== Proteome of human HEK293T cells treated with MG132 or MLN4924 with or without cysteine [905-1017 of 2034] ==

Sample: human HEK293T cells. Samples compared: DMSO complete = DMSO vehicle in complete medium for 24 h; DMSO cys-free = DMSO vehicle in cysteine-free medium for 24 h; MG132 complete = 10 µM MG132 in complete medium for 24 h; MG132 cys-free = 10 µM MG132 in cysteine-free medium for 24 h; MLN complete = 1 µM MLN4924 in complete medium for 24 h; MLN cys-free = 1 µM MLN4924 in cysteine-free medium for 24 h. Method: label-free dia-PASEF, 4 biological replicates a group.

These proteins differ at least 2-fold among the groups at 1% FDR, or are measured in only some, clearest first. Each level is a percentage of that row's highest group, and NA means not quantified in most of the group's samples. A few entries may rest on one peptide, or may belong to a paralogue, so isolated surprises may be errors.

Ubiquilin-2 (UBQLN2): DMSO complete = 100, DMSO cys-free = 98, MG132 complete = 57, MG132 cys-free = 47, MLN complete = 69, MLN cys-free = 73; NADH dehydrogenase [ubiquinone] iron-sulfur protein 4, mitochondrial (NDUFS4): DMSO complete = 92, DMSO cys-free = 100, MG132 complete = 55, MG132 cys-free = 48, MLN complete = 68, MLN cys-free = 66; Protein FAM234A (FAM234A): DMSO complete = 68, DMSO cys-free = 100, MG132 complete = 37, MG132 cys-free = 52, MLN complete = 37, MLN cys-free = 61; Etoposide-induced protein 2.4 homolog (EI24): DMSO complete = 46, DMSO cys-free = 36, MG132 complete = 41, MG132 cys-free = 80, MLN complete = 100, MLN cys-free = 96; Endothelial protein C receptor (PROCR): DMSO complete = 100, DMSO cys-free = 66, MG132 complete = 41, MG132 cys-free = 39, MLN complete = 62, MLN cys-free = 57; Pseudouridylate synthase TRUB1 (TRUB1): DMSO complete = 81, DMSO cys-free = 75, MG132 complete = 49, MG132 cys-free = 71, MLN complete = 95, MLN cys-free = 100; Ewing's tumor-associated antigen 1 (ETAA1): DMSO complete = 91, DMSO cys-free = 100, MG132 complete = 73, MG132 cys-free = 45, MLN complete = 83, MLN cys-free = 97; Citrate synthase, mitochondrial (CS): DMSO complete = 39, DMSO cys-free = 39, MG132 complete = 60, MG132 cys-free = 100, MLN complete = 36, MLN cys-free = 57; Protein FAM53C (FAM53C): DMSO complete = 51, DMSO cys-free = 44, MG132 complete = 100, MG132 cys-free = 65, MLN complete = 46, MLN cys-free = 45.
Coatomer subunit beta' (COPB2): DMSO complete = 44, DMSO cys-free = 42, MG132 complete = 73, MG132 cys-free = 100, MLN complete = 35, MLN cys-free = 47; Cingulin (CGN): DMSO complete = 69, DMSO cys-free = 63, MG132 complete = 64, MG132 cys-free = 49, MLN complete = 100, MLN cys-free = 91; Collagen alpha-3(IX) chain (COL9A3): DMSO complete = 100, DMSO cys-free = 79, MG132 complete = 49, MG132 cys-free = 30, MLN complete = 66, MLN cys-free = 26; Unconventional prefoldin RPB5 interactor 1 (URI1): DMSO complete = 100, DMSO cys-free = 88, MG132 complete = 57, MG132 cys-free = 45, MLN complete = 69, MLN cys-free = 77; Sterile alpha motif domain-containing protein 13 (SAMD13): DMSO complete = 100, DMSO cys-free = 89, MG132 complete = 44, MG132 cys-free = 30, MLN complete = 54, MLN cys-free = 51; DNA-directed RNA polymerase I subunit RPA34 (POLR1G): DMSO complete = 100, DMSO cys-free = 92, MG132 complete = 59, MG132 cys-free = 48, MLN complete = 64, MLN cys-free = 67; Ribonucleoside-diphosphate reductase large subunit (RRM1): DMSO complete = 46, DMSO cys-free = 29, MG132 complete = 71, MG132 cys-free = 100, MLN complete = 72, MLN cys-free = 90; Prolyl 3-hydroxylase OGFOD1 (OGFOD1): DMSO complete = 47, DMSO cys-free = 38, MG132 complete = 70, MG132 cys-free = 100, MLN complete = 46, MLN cys-free = 58; Protein PAXX (PAXX): DMSO complete = 100, DMSO cys-free = 65, MG132 complete = 53, MG132 cys-free = 39, MLN complete = 69, MLN cys-free = 73.
Zinc finger protein Pegasus (IKZF5): DMSO complete = 73, DMSO cys-free = 53, MG132 complete = 100, MG132 cys-free = 56, MLN complete = 49, MLN cys-free = 39; Histone-lysine N-methyltransferase 2B (KMT2B): DMSO complete = 70, DMSO cys-free = 70, MG132 complete = 41, MG132 cys-free = 43, MLN complete = 100, MLN cys-free = 83; Importin subunit alpha-1 (KPNA2): DMSO complete = 49, DMSO cys-free = 48, MG132 complete = 98, MG132 cys-free = 100, MLN complete = 96, MLN cys-free = 76; Protein Spindly (SPDL1): DMSO complete = 43, DMSO cys-free = 59, MG132 complete = 100, MG132 cys-free = 94, MLN complete = 89, MLN cys-free = 84; Syntaxin-18 (STX18): DMSO complete = NA, DMSO cys-free = 48, MG132 complete = 82, MG132 cys-free = 100, MLN complete = 65, MLN cys-free = 34; Sorting nexin-11 (SNX11): DMSO complete = 47, DMSO cys-free = 41, MG132 complete = 68, MG132 cys-free = 64, MLN complete = 100, MLN cys-free = 71; NudC domain-containing protein 2 (NUDCD2): DMSO complete = 100, DMSO cys-free = 77, MG132 complete = 48, MG132 cys-free = 42, MLN complete = 62, MLN cys-free = 67; 5-aminolevulinate synthase, non-specific, mitochondrial (ALAS1): DMSO complete = NA, DMSO cys-free = NA, MG132 complete = 100, MG132 cys-free = 88, MLN complete = NA, MLN cys-free = 26; Actin-related protein 2/3 complex subunit 4 (ARPC4): DMSO complete = 43, DMSO cys-free = 25, MG132 complete = 61, MG132 cys-free = 100, MLN complete = 48, MLN cys-free = 67.
Mitotic-spindle organizing protein 2A (MZT2A): DMSO complete = 46, DMSO cys-free = 50, MG132 complete = 68, MG132 cys-free = 100, MLN complete = 47, MLN cys-free = 56; Histone H3.1 (H3C1/H3-3A/H3-4/…): DMSO complete = 29, DMSO cys-free = 44, MG132 complete = 90, MG132 cys-free = 100, MLN complete = 48, MLN cys-free = 73; Glutamine--fructose-6-phosphate aminotransferase [isomerizing] 1 (GFPT1): DMSO complete = 43, DMSO cys-free = 31, MG132 complete = 70, MG132 cys-free = 100, MLN complete = 46, MLN cys-free = 52; Ras-related protein Rap-1b (RAP1B): DMSO complete = 37, DMSO cys-free = 36, MG132 complete = 69, MG132 cys-free = 100, MLN complete = 41, MLN cys-free = 67; Zinc finger and BTB domain-containing protein 5 (ZBTB5): DMSO complete = 47, DMSO cys-free = 71, MG132 complete = 49, MG132 cys-free = 45, MLN complete = 86, MLN cys-free = 100; Far upstream element-binding protein 2 (KHSRP): DMSO complete = 100, DMSO cys-free = 94, MG132 complete = 60, MG132 cys-free = 48, MLN complete = 75, MLN cys-free = 79; Monofunctional C1-tetrahydrofolate synthase, mitochondrial (MTHFD1L): DMSO complete = 75, DMSO cys-free = 100, MG132 complete = 68, MG132 cys-free = 74, MLN complete = 34, MLN cys-free = 68; Scavenger receptor class B member 1 (SCARB1): DMSO complete = 40, DMSO cys-free = 48, MG132 complete = 88, MG132 cys-free = 100, MLN complete = 32, MLN cys-free = 50; Myocardin-related transcription factor B (MRTFB): DMSO complete = 100, DMSO cys-free = 89, MG132 complete = 63, MG132 cys-free = 50, MLN complete = 60, MLN cys-free = 61.
UV excision repair protein RAD23 homolog B (RAD23B): DMSO complete = 97, DMSO cys-free = 100, MG132 complete = 58, MG132 cys-free = 47, MLN complete = 73, MLN cys-free = 74; ADP-ribosylation factor-like protein 2 (ARL2): DMSO complete = 49, DMSO cys-free = 39, MG132 complete = 77, MG132 cys-free = 100, MLN complete = 42, MLN cys-free = 48; Protein O-mannose kinase (POMK): DMSO complete = NA, DMSO cys-free = 36, MG132 complete = 53, MG132 cys-free = 100, MLN complete = NA, MLN cys-free = NA; Protein SHQ1 homolog (SHQ1): DMSO complete = 38, DMSO cys-free = 41, MG132 complete = 100, MG132 cys-free = 73, MLN complete = 41, MLN cys-free = 44; Kinetochore protein Spc24 (SPC24): DMSO complete = 80, DMSO cys-free = 81, MG132 complete = 55, MG132 cys-free = 47, MLN complete = 100, MLN cys-free = 100; RNA ligase 1 (RLIG1): DMSO complete = 80, DMSO cys-free = 100, MG132 complete = 95, MG132 cys-free = 92, MLN complete = 38, MLN cys-free = 54; Hypoxia-inducible factor 1-alpha inhibitor (HIF1AN): DMSO complete = 42, DMSO cys-free = 65, MG132 complete = 82, MG132 cys-free = 100, MLN complete = 68, MLN cys-free = 57; Acidic leucine-rich nuclear phosphoprotein 32 family member A (ANP32A): DMSO complete = 100, DMSO cys-free = 93, MG132 complete = 57, MG132 cys-free = 46, MLN complete = 76, MLN cys-free = 75; Eukaryotic translation initiation factor 4E-binding protein 2 (EIF4EBP2): DMSO complete = 100, DMSO cys-free = 96, MG132 complete = 55, MG132 cys-free = 48, MLN complete = 73, MLN cys-free = 74.
TSC22 domain family protein 1 (TSC22D1): DMSO complete = 100, DMSO cys-free = 83, MG132 complete = 49, MG132 cys-free = 43, MLN complete = 60, MLN cys-free = 59; HIRA-interacting protein 3 (HIRIP3): DMSO complete = 100, DMSO cys-free = 93, MG132 complete = 60, MG132 cys-free = 48, MLN complete = 64, MLN cys-free = 70; Prenylated Rab acceptor protein 1 (RABAC1): DMSO complete = 42, DMSO cys-free = 33, MG132 complete = 63, MG132 cys-free = 100, MLN complete = 28, MLN cys-free = 39; Zinc finger protein 536 (ZNF536): DMSO complete = 100, DMSO cys-free = 90, MG132 complete = 43, MG132 cys-free = 35, MLN complete = 69, MLN cys-free = 63; Heterogeneous nuclear ribonucleoprotein D0 (HNRNPD): DMSO complete = 97, DMSO cys-free = 100, MG132 complete = 58, MG132 cys-free = 48, MLN complete = 80, MLN cys-free = 82; Protein arginine N-methyltransferase 7 (PRMT7): DMSO complete = NA, DMSO cys-free = 43, MG132 complete = 56, MG132 cys-free = 100, MLN complete = 29, MLN cys-free = 33; Smoothelin (SMTN): DMSO complete = 54, DMSO cys-free = 47, MG132 complete = 79, MG132 cys-free = 69, MLN complete = 100, MLN cys-free = 78; T-complex protein 1 subunit alpha (TCP1): DMSO complete = 46, DMSO cys-free = 45, MG132 complete = 71, MG132 cys-free = 100, MLN complete = 40, MLN cys-free = 50; Fasciculation and elongation protein zeta-1 (FEZ1): DMSO complete = 41, DMSO cys-free = 40, MG132 complete = 100, MG132 cys-free = 74, MLN complete = 41, MLN cys-free = 34.
CDGSH iron-sulfur domain-containing protein 1 (CISD1): DMSO complete = 36, DMSO cys-free = 37, MG132 complete = 54, MG132 cys-free = 62, MLN complete = 56, MLN cys-free = 100; Proline-rich nuclear receptor coactivator 2 (PNRC2): DMSO complete = NA, DMSO cys-free = NA, MG132 complete = 31, MG132 cys-free = 100, MLN complete = NA, MLN cys-free = NA; Centrin-2 (CETN2): DMSO complete = 78, DMSO cys-free = 74, MG132 complete = 58, MG132 cys-free = 44, MLN complete = 100, MLN cys-free = 92; Ubiquitin carboxyl-terminal hydrolase 15 (USP15): DMSO complete = 46, DMSO cys-free = 47, MG132 complete = 77, MG132 cys-free = 100, MLN complete = 49, MLN cys-free = 57; Transcription factor Gibbin (AHDC1): DMSO complete = 72, DMSO cys-free = 62, MG132 complete = 64, MG132 cys-free = 46, MLN complete = 100, MLN cys-free = 82; BUD13 homolog (BUD13): DMSO complete = 100, DMSO cys-free = 90, MG132 complete = 64, MG132 cys-free = 50, MLN complete = 75, MLN cys-free = 84; Protein phosphatase Slingshot homolog 1 (SSH1): DMSO complete = 86, DMSO cys-free = 100, MG132 complete = 48, MG132 cys-free = 44, MLN complete = 68, MLN cys-free = 91; Kinesin-like protein KIF1B (KIF1B): DMSO complete = 30, DMSO cys-free = 70, MG132 complete = 100, MG132 cys-free = 85, MLN complete = 54, MLN cys-free = 43; Histone RNA hairpin-binding protein (SLBP): DMSO complete = 58, DMSO cys-free = 49, MG132 complete = 95, MG132 cys-free = 86, MLN complete = 100, MLN cys-free = 100.
FLYWCH family member 2 (FLYWCH2): DMSO complete = 100, DMSO cys-free = 94, MG132 complete = 56, MG132 cys-free = 49, MLN complete = 72, MLN cys-free = 74; E3 ubiquitin-protein ligase RNF168 (RNF168): DMSO complete = 47, DMSO cys-free = 48, MG132 complete = 100, MG132 cys-free = 83, MLN complete = 58, MLN cys-free = 51; Protein transport protein Sec61 subunit alpha isoform 1 (SEC61A1): DMSO complete = 33, DMSO cys-free = 29, MG132 complete = 68, MG132 cys-free = 100, MLN complete = 35, MLN cys-free = 72; M-phase inducer phosphatase 3 (CDC25C): DMSO complete = 73, DMSO cys-free = 59, MG132 complete = 74, MG132 cys-free = 41, MLN complete = 100, MLN cys-free = 63; ER membrane protein complex subunit 1 (EMC1): DMSO complete = 27, DMSO cys-free = 25, MG132 complete = 91, MG132 cys-free = 100, MLN complete = 33, MLN cys-free = 68; Synaptosomal-associated protein 29 (SNAP29): DMSO complete = 100, DMSO cys-free = 88, MG132 complete = 59, MG132 cys-free = 47, MLN complete = 80, MLN cys-free = 84; NADH dehydrogenase [ubiquinone] 1 alpha subcomplex subunit 2 (NDUFA2): DMSO complete = 100, DMSO cys-free = 74, MG132 complete = 52, MG132 cys-free = 39, MLN complete = 79, MLN cys-free = 77; Homeobox protein Nkx-2.5 (NKX2-5): DMSO complete = 43, DMSO cys-free = 58, MG132 complete = 66, MG132 cys-free = 80, MLN complete = 100, MLN cys-free = 88; Myosin phosphatase Rho-interacting protein (MPRIP): DMSO complete = 54, DMSO cys-free = 70, MG132 complete = 53, MG132 cys-free = 48, MLN complete = 92, MLN cys-free = 100.
Ras GTPase-activating protein nGAP (RASAL2): DMSO complete = 72, DMSO cys-free = 76, MG132 complete = 48, MG132 cys-free = 48, MLN complete = 85, MLN cys-free = 100; Calmodulin-1 (CALM1/CALM2/CALM3): DMSO complete = 83, DMSO cys-free = 100, MG132 complete = 51, MG132 cys-free = 44, MLN complete = 84, MLN cys-free = 77; Migration and invasion-inhibitory protein (MIIP): DMSO complete = 40, DMSO cys-free = 35, MG132 complete = 90, MG132 cys-free = 100, MLN complete = 77, MLN cys-free = 70; Sal-like protein 2 (SALL2): DMSO complete = 93, DMSO cys-free = 76, MG132 complete = 60, MG132 cys-free = 50, MLN complete = 100, MLN cys-free = 83; Cyclin-H (CCNH): DMSO complete = 37, DMSO cys-free = 41, MG132 complete = 64, MG132 cys-free = 100, MLN complete = 76, MLN cys-free = 61; Atlastin-2 (ATL2): DMSO complete = 33, DMSO cys-free = 39, MG132 complete = 80, MG132 cys-free = 100, MLN complete = 51, MLN cys-free = 63; UDP-N-acetylhexosamine pyrophosphorylase (UAP1): DMSO complete = 55, DMSO cys-free = 42, MG132 complete = 70, MG132 cys-free = 100, MLN complete = 40, MLN cys-free = 50; Nucleoporin NUP35 (NUP35): DMSO complete = 56, DMSO cys-free = 57, MG132 complete = 42, MG132 cys-free = 49, MLN complete = 100, MLN cys-free = 65; Transcription factor AP-4 (TFAP4): DMSO complete = 56, DMSO cys-free = 48, MG132 complete = 60, MG132 cys-free = 58, MLN complete = 96, MLN cys-free = 100.
Proteasome subunit alpha type-4 (PSMA4): DMSO complete = 45, DMSO cys-free = 35, MG132 complete = 82, MG132 cys-free = 100, MLN complete = 52, MLN cys-free = 64; SWI/SNF-related matrix-associated actin-dependent regulator of chromatin subfamily E member 1-related (HMG20B): DMSO complete = 49, DMSO cys-free = 41, MG132 complete = 81, MG132 cys-free = 100, MLN complete = 90, MLN cys-free = 58; Tropomyosin alpha-4 chain (TPM4): DMSO complete = 78, DMSO cys-free = 79, MG132 complete = 56, MG132 cys-free = 49, MLN complete = 100, MLN cys-free = 90; Prolyl endopeptidase-like (PREPL): DMSO complete = 45, DMSO cys-free = 53, MG132 complete = 74, MG132 cys-free = 100, MLN complete = 41, MLN cys-free = 38; Spindle and centriole-associated protein 1 (SPICE1): DMSO complete = 72, DMSO cys-free = 62, MG132 complete = 51, MG132 cys-free = 42, MLN complete = 91, MLN cys-free = 100; Protein CBFA2T2 (CBFA2T2): DMSO complete = 58, DMSO cys-free = 55, MG132 complete = 100, MG132 cys-free = 80, MLN complete = 59, MLN cys-free = 44; Protein LIAT1 (LIAT1): DMSO complete = 100, DMSO cys-free = 83, MG132 complete = 55, MG132 cys-free = 47, MLN complete = 43, MLN cys-free = 69; Chromatin remodeling regulator CECR2 (CECR2): DMSO complete = 85, DMSO cys-free = 84, MG132 complete = 62, MG132 cys-free = 49, MLN complete = 100, MLN cys-free = 89; Immediate early response gene 2 protein (IER2): DMSO complete = NA, DMSO cys-free = NA, MG132 complete = 35, MG132 cys-free = 100, MLN complete = NA, MLN cys-free = NA.
Protrudin (ZFYVE27): DMSO complete = 30, DMSO cys-free = 38, MG132 complete = 100, MG132 cys-free = 68, MLN complete = 45, MLN cys-free = 34; Centromere protein Q (CENPQ): DMSO complete = 44, DMSO cys-free = 50, MG132 complete = 91, MG132 cys-free = 100, MLN complete = 68, MLN cys-free = 63; Uncharacterized protein C1orf226 (C1orf226): DMSO complete = 65, DMSO cys-free = 100, MG132 complete = 46, MG132 cys-free = 44, MLN complete = 59, MLN cys-free = 89; Endoplasmic reticulum membrane protein complex subunit 7 (EMC7): DMSO complete = 28, DMSO cys-free = 29, MG132 complete = 91, MG132 cys-free = 100, MLN complete = 34, MLN cys-free = 33; Metalloreductase STEAP3 (STEAP3): DMSO complete = NA, DMSO cys-free = 56, MG132 complete = 62, MG132 cys-free = 100, MLN complete = 23, MLN cys-free = 31; Vasculin (GPBP1): DMSO complete = 59, DMSO cys-free = 55, MG132 complete = 100, MG132 cys-free = 61, MLN complete = 59, MLN cys-free = 49; Centrobin (CNTROB): DMSO complete = 82, DMSO cys-free = 84, MG132 complete = 64, MG132 cys-free = 42, MLN complete = 100, MLN cys-free = 99; E3 ubiquitin-protein ligase UBR2 (UBR2): DMSO complete = 46, DMSO cys-free = 59, MG132 complete = 100, MG132 cys-free = 94, MLN complete = 36, MLN cys-free = 42; Protein piccolo (PCLO): DMSO complete = 18, DMSO cys-free = 32, MG132 complete = 100, MG132 cys-free = 49, MLN complete = 32, MLN cys-free = 43.
RB-associated KRAB zinc finger protein (RBAK): DMSO complete = 60, DMSO cys-free = 63, MG132 complete = 100, MG132 cys-free = 62, MLN complete = 62, MLN cys-free = 31; Double-stranded RNA-specific adenosine deaminase (ADAR): DMSO complete = 92, DMSO cys-free = 91, MG132 complete = 59, MG132 cys-free = 49, MLN complete = 100, MLN cys-free = 73; Cytochrome c oxidase assembly protein COX16 homolog, mitochondrial (COX16): DMSO complete = 100, DMSO cys-free = 75, MG132 complete = 60, MG132 cys-free = 49, MLN complete = 70, MLN cys-free = 46; Hepatoma-derived growth factor (HDGF): DMSO complete = 100, DMSO cys-free = 100, MG132 complete = 61, MG132 cys-free = 49, MLN complete = 80, MLN cys-free = 85; Ras-related protein Rab-35 (RAB35): DMSO complete = 43, DMSO cys-free = 46, MG132 complete = 74, MG132 cys-free = 100, MLN complete = 73, MLN cys-free = 82; Dual specificity protein kinase TTK (TTK): DMSO complete = 59, DMSO cys-free = 48, MG132 complete = 71, MG132 cys-free = 59, MLN complete = 100, MLN cys-free = 93; UBA-like domain-containing protein 1 (UBALD1): DMSO complete = 42, DMSO cys-free = 49, MG132 complete = 100, MG132 cys-free = 73, MLN complete = 73, MLN cys-free = 65; Proto-oncogene c-Rel (REL): DMSO complete = 87, DMSO cys-free = 100, MG132 complete = 43, MG132 cys-free = 41, MLN complete = 89, MLN cys-free = 88; Programmed cell death protein 10 (PDCD10): DMSO complete = 49, DMSO cys-free = 48, MG132 complete = 66, MG132 cys-free = 100, MLN complete = 33, MLN cys-free = 62.
Zinc finger protein 436 (ZNF436): DMSO complete = 65, DMSO cys-free = 45, MG132 complete = 95, MG132 cys-free = 100, MLN complete = 56, MLN cys-free = 52; Signal peptidase complex catalytic subunit SEC11A (SEC11A): DMSO complete = 30, DMSO cys-free = 33, MG132 complete = 89, MG132 cys-free = 100, MLN complete = 29, MLN cys-free = 63; Cytochrome b-c1 complex subunit Rieske, mitochondrial (UQCRFS1): DMSO complete = 100, DMSO cys-free = 91, MG132 complete = 62, MG132 cys-free = 47, MLN complete = 59, MLN cys-free = 60; Hyaluronan synthase 1 (HAS1): DMSO complete = 37, DMSO cys-free = 29, MG132 complete = 67, MG132 cys-free = 100, MLN complete = 32, MLN cys-free = 59; Kinesin heavy chain isoform 5A (KIF5A): DMSO complete = 100, DMSO cys-free = 99, MG132 complete = 39, MG132 cys-free = NA, MLN complete = 63, MLN cys-free = 57.